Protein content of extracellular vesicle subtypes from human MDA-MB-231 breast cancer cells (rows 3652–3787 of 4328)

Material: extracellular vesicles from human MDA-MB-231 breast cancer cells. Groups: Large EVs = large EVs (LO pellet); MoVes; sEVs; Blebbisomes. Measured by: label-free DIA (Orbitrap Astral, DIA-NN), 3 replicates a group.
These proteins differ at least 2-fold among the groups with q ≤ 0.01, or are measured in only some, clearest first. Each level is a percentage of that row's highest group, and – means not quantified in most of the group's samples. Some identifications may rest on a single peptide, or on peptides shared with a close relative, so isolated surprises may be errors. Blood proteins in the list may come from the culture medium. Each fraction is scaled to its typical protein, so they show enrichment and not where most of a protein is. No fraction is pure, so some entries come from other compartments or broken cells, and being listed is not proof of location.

* MT-ND6 NADH-ubiquinone oxidoreductase chain 6 [P03923]; Large EVs = 44, MoVes = 100, sEVs = –, Blebbisomes = 71
* CLUH Clustered mitochondria protein homolog [O75153]; Large EVs = 46, MoVes = 60, sEVs = 100, Blebbisomes = 71
* HEBP2 Heme-binding protein 2 [Q9Y5Z4]; Large EVs = 100, MoVes = 72, sEVs = 41, Blebbisomes = 69
* CTDNEP1 CTD nuclear envelope phosphatase 1 [O95476]; Large EVs = 100, MoVes = 81, sEVs = 45, Blebbisomes = 69
* KYAT3 Kynurenine--oxoglutarate transaminase 3 [Q6YP21]; Large EVs = 49, MoVes = 100, sEVs = 93, Blebbisomes = 60
* CHMP7 Charged multivesicular body protein 7 [Q8WUX9]; Large EVs = 58, MoVes = 72, sEVs = 38, Blebbisomes = 100
* MBD3 Methyl-CpG-binding domain protein 3 [O95983]; Large EVs = –, MoVes = –, sEVs = 100, Blebbisomes = 26
* TGOLN2 Trans-Golgi network integral membrane protein 2 [O43493]; Large EVs = 45, MoVes = 100, sEVs = 47, Blebbisomes = 84
* CDCA8 Borealin [Q53HL2]; Large EVs = 65, MoVes = 100, sEVs = 34, Blebbisomes = 71
* DCTD Deoxycytidylate deaminase [P32321]; Large EVs = 94, MoVes = 100, sEVs = 41, Blebbisomes = 99
* SMYD3 Histone-lysine N-methyltransferase SMYD3 [Q9H7B4]; Large EVs = 33, MoVes = 74, sEVs = 74, Blebbisomes = 100
* ACTR1B Beta-centractin [P42025]; Large EVs = 65, MoVes = 45, sEVs = 100, Blebbisomes = 74
* DSE Dermatan-sulfate epimerase [Q9UL01]; Large EVs = 50, MoVes = 100, sEVs = 48, Blebbisomes = 28
* NDUFS6 NADH dehydrogenase [ubiquinone] iron-sulfur protein 6, mitochondrial [O75380]; Large EVs = 50, MoVes = 100, sEVs = –, Blebbisomes = 78
* HDHD3 Haloacid dehalogenase-like hydrolase domain-containing protein 3 [Q9BSH5]; Large EVs = 27, MoVes = 100, sEVs = 25, Blebbisomes = 52
* MOCOS Molybdenum cofactor sulfurase [Q96EN8]; Large EVs = –, MoVes = 30, sEVs = 100, Blebbisomes = 32
* PRKAG1 5'-AMP-activated protein kinase subunit gamma-1 [P54619]; Large EVs = 46, MoVes = 100, sEVs = 75, Blebbisomes = 82
* RBM4 RNA-binding protein 4 [Q9BWF3]; Large EVs = –, MoVes = 49, sEVs = 85, Blebbisomes = 100
* OSBP Oxysterol-binding protein 1 [P22059]; Large EVs = 100, MoVes = 45, sEVs = 64, Blebbisomes = 60
* RABIF Guanine nucleotide exchange factor MSS4 [P47224]; Large EVs = 100, MoVes = 94, sEVs = 49, Blebbisomes = 91
* TMEM39A Transmembrane protein 39A [Q9NV64]; Large EVs = 73, MoVes = 100, sEVs = 30, Blebbisomes = 70
* KIAA0319L Dyslexia-associated protein KIAA0319-like protein [Q8IZA0]; Large EVs = 84, MoVes = 98, sEVs = 100, Blebbisomes = 49
* MRPL57 Large ribosomal subunit protein mL63 [Q9BQC6]; Large EVs = –, MoVes = 100, sEVs = –, Blebbisomes = 45
* CCDC43 Coiled-coil domain-containing protein 43 [Q96MW1]; Large EVs = 100, MoVes = 34, sEVs = 56, Blebbisomes = 39
* ATL2 Atlastin-2 [Q8NHH9]; Large EVs = 69, MoVes = 60, sEVs = 39, Blebbisomes = 100
* PPP1CC Serine/threonine-protein phosphatase PP1-gamma catalytic subunit [P36873]; Large EVs = 54, MoVes = 75, sEVs = 100, Blebbisomes = 47
* PPAT Amidophosphoribosyltransferase [Q06203]; Large EVs = 34, MoVes = 67, sEVs = 100, Blebbisomes = 48
* ZYX Zyxin [Q15942]; Large EVs = 45, MoVes = 40, sEVs = 100, Blebbisomes = 38
* TMEM94 Transmembrane protein 94 [Q12767]; Large EVs = 83, MoVes = 100, sEVs = 46, Blebbisomes = 82
* RNFT2 E3 ubiquitin-protein ligase RNFT2 [Q96EX2]; Large EVs = 35, MoVes = 37, sEVs = 100, Blebbisomes = 47
* OGT UDP-N-acetylglucosamine--peptide N-acetylglucosaminyltransferase 110 kDa subunit [O15294]; Large EVs = 39, MoVes = 47, sEVs = 100, Blebbisomes = 56
* TRMT11 tRNA (guanine(10)-N(2))-methyltransferase TRMT11 [Q7Z4G4]; Large EVs = –, MoVes = 100, sEVs = 57, Blebbisomes = 30
* STC1 Stanniocalcin-1 [P52823]; Large EVs = 97, MoVes = 94, sEVs = 100, Blebbisomes = 31
* MAPK8 Mitogen-activated protein kinase 8 [P45983]; Large EVs = 41, MoVes = 24, sEVs = 100, Blebbisomes = 39
* DPP9 Dipeptidyl peptidase 9 [Q86TI2]; Large EVs = 52, MoVes = 44, sEVs = 100, Blebbisomes = 46
* PELP1 Proline-, glutamic acid- and leucine-rich protein 1 [Q8IZL8]; Large EVs = 41, MoVes = 58, sEVs = 100, Blebbisomes = 58
* B3GLCT Beta-1,3-glucosyltransferase [Q6Y288]; Large EVs = 46, MoVes = 100, sEVs = –, Blebbisomes = 43
* CENPM Centromere protein M [Q9NSP4]; Large EVs = –, MoVes = 35, sEVs = 100, Blebbisomes = 78
* BCKDHB 2-oxoisovalerate dehydrogenase subunit beta, mitochondrial [P21953]; Large EVs = 63, MoVes = 100, sEVs = –, Blebbisomes = 43
* AKT1S1 Proline-rich AKT1 substrate 1 [Q96B36]; Large EVs = 100, MoVes = 33, sEVs = 98, Blebbisomes = 30
* PLEKHN1 Pleckstrin homology domain-containing family N member 1 [Q494U1]; Large EVs = –, MoVes = 32, sEVs = 100, Blebbisomes = 34
* ABI3BP Target of Nesh-SH3 [Q7Z7G0]; Large EVs = 43, MoVes = –, sEVs = 100, Blebbisomes = –
* CEP170 Centrosomal protein of 170 kDa [Q5SW79]; Large EVs = 100, MoVes = 30, sEVs = 55, Blebbisomes = 30
* SON Protein SON [P18583]; Large EVs = –, MoVes = 40, sEVs = 100, Blebbisomes = 26
* CDC16 Cell division cycle protein 16 homolog [Q13042]; Large EVs = 41, MoVes = 50, sEVs = 100, Blebbisomes = 73
* OAF Out at first protein homolog [Q86UD1]; Large EVs = 88, MoVes = 72, sEVs = 100, Blebbisomes = 39
* ZFYVE1 Zinc finger FYVE domain-containing protein 1 [Q9HBF4]; Large EVs = 34, MoVes = 66, sEVs = 100, Blebbisomes = 89
* GLP2R Glucagon-like peptide 2 receptor [O95838]; Large EVs = –, MoVes = 100, sEVs = –, Blebbisomes = 29
* PRKRA Interferon-inducible double-stranded RNA-dependent protein kinase activator A [O75569]; Large EVs = 36, MoVes = 49, sEVs = 75, Blebbisomes = 100
* TMEM50B Transmembrane protein 50B [P56557]; Large EVs = 89, MoVes = 100, sEVs = 40, Blebbisomes = 59
* GIPC1 PDZ domain-containing protein GIPC1 [O14908]; Large EVs = 46, MoVes = 99, sEVs = 100, Blebbisomes = 72
* INTS5 Integrator complex subunit 5 [Q6P9B9]; Large EVs = 100, MoVes = 41, sEVs = 98, Blebbisomes = 35
* TBL3 Transducin beta-like protein 3 [Q12788]; Large EVs = 55, MoVes = 38, sEVs = 100, Blebbisomes = 52
* RPL36 Large ribosomal subunit protein eL36 [Q9Y3U8]; Large EVs = 77, MoVes = 37, sEVs = 65, Blebbisomes = 100
* DISP2 Protein dispatched homolog 2 [A7MBM2]; Large EVs = 100, MoVes = 72, sEVs = 33, Blebbisomes = 49
* ARHGAP1 Rho GTPase-activating protein 1 [Q07960]; Large EVs = 47, MoVes = 57, sEVs = 48, Blebbisomes = 100
* INTS4 Integrator complex subunit 4 [Q96HW7]; Large EVs = 25, MoVes = 31, sEVs = 100, Blebbisomes = 29
* ZNHIT2 Zinc finger HIT domain-containing protein 2 [Q9UHR6]; Large EVs = 31, MoVes = 52, sEVs = 100, Blebbisomes = 74
* CHST15 Carbohydrate sulfotransferase 15 [Q7LFX5]; Large EVs = 34, MoVes = 67, sEVs = 100, Blebbisomes = 50
* RPRD1A Regulation of nuclear pre-mRNA domain-containing protein 1A [Q96P16]; Large EVs = –, MoVes = 44, sEVs = 100, Blebbisomes = 32
* HECTD1 E3 ubiquitin-protein ligase HECTD1 [Q9ULT8]; Large EVs = 50, MoVes = 70, sEVs = 100, Blebbisomes = 78
* EPN2 Epsin-2 [O95208]; Large EVs = 100, MoVes = 75, sEVs = 64, Blebbisomes = 36
* ITGB6 Integrin beta-6 [P18564]; Large EVs = 100, MoVes = 59, sEVs = –, Blebbisomes = –
* TMEM67 Meckelin [Q5HYA8]; Large EVs = 100, MoVes = 95, sEVs = 42, Blebbisomes = 70
* C11orf54 Ester hydrolase C11orf54 [Q9H0W9]; Large EVs = 100, MoVes = 72, sEVs = 32, Blebbisomes = 76
* MBNL2 Muscleblind-like protein 2 [Q5VZF2]; Large EVs = –, MoVes = 43, sEVs = 100, Blebbisomes = 51
* ADCK5 Uncharacterized aarF domain-containing protein kinase 5 [Q3MIX3]; Large EVs = 28, MoVes = 70, sEVs = –, Blebbisomes = 100
* FDX1 Adrenodoxin, mitochondrial [P10109]; Large EVs = –, MoVes = 100, sEVs = –, Blebbisomes = 34
* USP6NL USP6 N-terminal-like protein [Q92738]; Large EVs = 49, MoVes = 67, sEVs = 100, Blebbisomes = 29
* MID1 E3 ubiquitin-protein ligase Midline-1 [O15344]; Large EVs = 30, MoVes = 57, sEVs = 100, Blebbisomes = 56
* TRAPPC5 Trafficking protein particle complex subunit 5 [Q8IUR0]; Large EVs = 100, MoVes = 53, sEVs = 35, Blebbisomes = 59
* DDX49 Probable ATP-dependent RNA helicase DDX49 [Q9Y6V7]; Large EVs = 40, MoVes = 59, sEVs = 100, Blebbisomes = 62
* PPP4C Serine/threonine-protein phosphatase 4 catalytic subunit [P60510]; Large EVs = 43, MoVes = 41, sEVs = 100, Blebbisomes = 58
* PGPEP1 Pyroglutamyl-peptidase 1 [Q9NXJ5]; Large EVs = 32, MoVes = 100, sEVs = 72, Blebbisomes = 78
* ACAD11 Acyl-CoA dehydrogenase family member 11 [Q709F0]; Large EVs = –, MoVes = 100, sEVs = –, Blebbisomes = 35
* GRB10 Growth factor receptor-bound protein 10 [Q13322]; Large EVs = –, MoVes = 44, sEVs = 100, Blebbisomes = 34
* GNPDA2 Glucosamine-6-phosphate deaminase 2 [Q8TDQ7]; Large EVs = 100, MoVes = 36, sEVs = 27, Blebbisomes = 40
* KTN1 Kinectin [Q86UP2]; Large EVs = 69, MoVes = 47, sEVs = 100, Blebbisomes = 71
* TMEM171 Transmembrane protein 171 [Q8WVE6]; Large EVs = 32, MoVes = 50, sEVs = 100, Blebbisomes = 54
* LHFPL2 LHFPL tetraspan subfamily member 2 protein [Q6ZUX7]; Large EVs = 49, MoVes = 34, sEVs = 100, Blebbisomes = 41
* PCID2 PCI domain-containing protein 2 [Q5JVF3]; Large EVs = 24, MoVes = 40, sEVs = 100, Blebbisomes = 40
* STXBP5 Syntaxin-binding protein 5 [Q5T5C0]; Large EVs = 84, MoVes = 100, sEVs = 36, Blebbisomes = 40
* TNPO2 Transportin-2 [O14787]; Large EVs = 42, MoVes = 93, sEVs = 63, Blebbisomes = 100
* FUT11 GDP-fucose protein O-fucosyltransferase 4 [Q495W5]; Large EVs = 100, MoVes = 97, sEVs = 58, Blebbisomes = 35
* BUB1B Mitotic checkpoint serine/threonine-protein kinase BUB1 beta [O60566]; Large EVs = –, MoVes = 100, sEVs = 41, Blebbisomes = 74
* SCFD1 Sec1 family domain-containing protein 1 [Q8WVM8]; Large EVs = 65, MoVes = 41, sEVs = 100, Blebbisomes = 48
* CAP2 Adenylyl cyclase-associated protein 2 [P40123]; Large EVs = 100, MoVes = 61, sEVs = 42, Blebbisomes = 75
* PECR Peroxisomal trans-2-enoyl-CoA reductase [Q9BY49]; Large EVs = –, MoVes = 100, sEVs = –, Blebbisomes = 35
* SLC9A6 Sodium/hydrogen exchanger 6 [Q92581]; Large EVs = 100, MoVes = 89, sEVs = 46, Blebbisomes = 52
* TOMM20 Mitochondrial import receptor subunit TOM20 homolog [Q15388]; Large EVs = 100, MoVes = –, sEVs = –, Blebbisomes = 31
* MARK3 MAP/microtubule affinity-regulating kinase 3 [P27448]; Large EVs = 40, MoVes = 100, sEVs = 78, Blebbisomes = 70
* SNRPD1 Small nuclear ribonucleoprotein Sm D1 [P62314]; Large EVs = 69, MoVes = 43, sEVs = 100, Blebbisomes = 65
* ABI2 Abl interactor 2 [Q9NYB9]; Large EVs = 46, MoVes = 34, sEVs = 100, Blebbisomes = 49
* SNX15 Sorting nexin-15 [Q9NRS6]; Large EVs = 35, MoVes = 42, sEVs = 100, Blebbisomes = 51
* SUMF1 Formylglycine-generating enzyme [Q8NBK3]; Large EVs = 52, MoVes = 100, sEVs = –, Blebbisomes = 47
* PXMP4 Peroxisomal membrane protein 4 [Q9Y6I8]; Large EVs = 30, MoVes = 100, sEVs = –, Blebbisomes = 39
* WDR6 tRNA (34-2'-O)-methyltransferase regulator WDR6 [Q9NNW5]; Large EVs = 46, MoVes = 69, sEVs = 100, Blebbisomes = 90
* GOSR1 Golgi SNAP receptor complex member 1 [O95249]; Large EVs = 46, MoVes = 38, sEVs = 100, Blebbisomes = 58
* MEAK7 MTOR-associated protein MEAK7 [Q6P9B6]; Large EVs = 70, MoVes = 100, sEVs = 99, Blebbisomes = 50
* CA12 Carbonic anhydrase 12 [O43570]; Large EVs = 88, MoVes = 45, sEVs = 100, Blebbisomes = 77
* MTPN Myotrophin [P58546]; Large EVs = 51, MoVes = 67, sEVs = 41, Blebbisomes = 100
* TRPC5 Short transient receptor potential channel 5 [Q9UL62]; Large EVs = 100, MoVes = 29, sEVs = –, Blebbisomes = 28
* PSMF1 Proteasome inhibitor PI31 subunit [Q92530]; Large EVs = 71, MoVes = 93, sEVs = 45, Blebbisomes = 100
* PHLDA3 Pleckstrin homology-like domain family A member 3 [Q9Y5J5]; Large EVs = –, MoVes = 60, sEVs = 100, Blebbisomes = 27
* RAB2B Ras-related protein Rab-2B [Q8WUD1]; Large EVs = 100, MoVes = 54, sEVs = 92, Blebbisomes = 34
* RMND5A E3 ubiquitin-protein transferase RMND5A [Q9H871]; Large EVs = 39, MoVes = 46, sEVs = 100, Blebbisomes = 44
* TRAPPC11 Trafficking protein particle complex subunit 11 [Q7Z392]; Large EVs = 29, MoVes = 81, sEVs = 100, Blebbisomes = 58
* SLAIN2 SLAIN motif-containing protein 2 [Q9P270]; Large EVs = –, MoVes = –, sEVs = 100, Blebbisomes = 33
* DCPS m7GpppX diphosphatase [Q96C86]; Large EVs = 54, MoVes = 35, sEVs = 100, Blebbisomes = 37
* SNW1 SNW domain-containing protein 1 [Q13573]; Large EVs = 89, MoVes = 27, sEVs = 100, Blebbisomes = 50
* ZC3H11A Zinc finger CCCH domain-containing protein 11A [O75152]; Large EVs = –, MoVes = –, sEVs = 100, Blebbisomes = 33
* BCAR1 Breast cancer anti-estrogen resistance protein 1 [P56945]; Large EVs = 45, MoVes = 68, sEVs = 50, Blebbisomes = 100
* SLC25A38 Mitochondrial glycine transporter [Q96DW6]; Large EVs = 49, MoVes = 100, sEVs = –, Blebbisomes = 67
* MRPL14 Large ribosomal subunit protein uL14m [Q6P1L8]; Large EVs = –, MoVes = 100, sEVs = –, Blebbisomes = 46
* RRP12 RRP12-like protein [Q5JTH9]; Large EVs = 41, MoVes = 51, sEVs = 100, Blebbisomes = 78
* LAMTOR2 Ragulator complex protein LAMTOR2 [Q9Y2Q5]; Large EVs = 84, MoVes = 44, sEVs = 100, Blebbisomes = 65
* RBM14 RNA-binding protein 14 [Q96PK6]; Large EVs = 35, MoVes = 34, sEVs = 100, Blebbisomes = 44
* RMDN2 Regulator of microtubule dynamics protein 2 [Q96LZ7]; Large EVs = 33, MoVes = 40, sEVs = –, Blebbisomes = 100
* TNFSF9 Tumor necrosis factor ligand superfamily member 9 [P41273]; Large EVs = 54, MoVes = 28, sEVs = 63, Blebbisomes = 100
* ALDH8A1 2-aminomuconic semialdehyde dehydrogenase [Q9H2A2]; Large EVs = 83, MoVes = 100, sEVs = 59, Blebbisomes = 35
* TMEM92 Transmembrane protein 92 [Q6UXU6]; Large EVs = 41, MoVes = 40, sEVs = 100, Blebbisomes = 55
* CHST11 Carbohydrate sulfotransferase 11 [Q9NPF2]; Large EVs = 39, MoVes = 100, sEVs = 62, Blebbisomes = 60
* MAGI1 Membrane-associated guanylate kinase, WW and PDZ domain-containing protein 1 [Q96QZ7]; Large EVs = 100, MoVes = 97, sEVs = 45, Blebbisomes = 83
* RNF20 E3 ubiquitin-protein ligase BRE1A [Q5VTR2]; Large EVs = 87, MoVes = 51, sEVs = 100, Blebbisomes = 40
* MDP1 Magnesium-dependent phosphatase 1 [Q86V88]; Large EVs = 100, MoVes = 84, sEVs = 44, Blebbisomes = 81
* LRRC47 Leucine-rich repeat-containing protein 47 [Q8N1G4]; Large EVs = 49, MoVes = 47, sEVs = 100, Blebbisomes = 58
* ABHD17C Alpha/beta hydrolase domain-containing protein 17C [Q6PCB6]; Large EVs = –, MoVes = 39, sEVs = 100, Blebbisomes = 37
* RPS6KA3 Ribosomal protein S6 kinase alpha-3 [P51812]; Large EVs = 36, MoVes = 67, sEVs = 100, Blebbisomes = 55
* RICTOR Rapamycin-insensitive companion of mTOR [Q6R327]; Large EVs = 43, MoVes = 74, sEVs = 82, Blebbisomes = 100
* NEGR1 Neuronal growth regulator 1 [Q7Z3B1]; Large EVs = 100, MoVes = 99, sEVs = 46, Blebbisomes = 55
* RFC5 Replication factor C subunit 5 [P40937]; Large EVs = 53, MoVes = 47, sEVs = 100, Blebbisomes = 60
* DHX35 Probable ATP-dependent RNA helicase DHX35 [Q9H5Z1]; Large EVs = 57, MoVes = 44, sEVs = 100, Blebbisomes = 53
* DDX39A ATP-dependent RNA helicase DDX39A [O00148]; Large EVs = 45, MoVes = 44, sEVs = 100, Blebbisomes = 52
* MAP1LC3B2 Microtubule-associated protein 1 light chain 3 beta 2 [A6NCE7]; Large EVs = 100, MoVes = 47, sEVs = 49, Blebbisomes = 76
* DDHD1 Phospholipase DDHD1 [Q8NEL9]; Large EVs = 41, MoVes = 62, sEVs = 100, Blebbisomes = 59
* STK11 Serine/threonine-protein kinase STK11 [Q15831]; Large EVs = 46, MoVes = 45, sEVs = 100, Blebbisomes = 29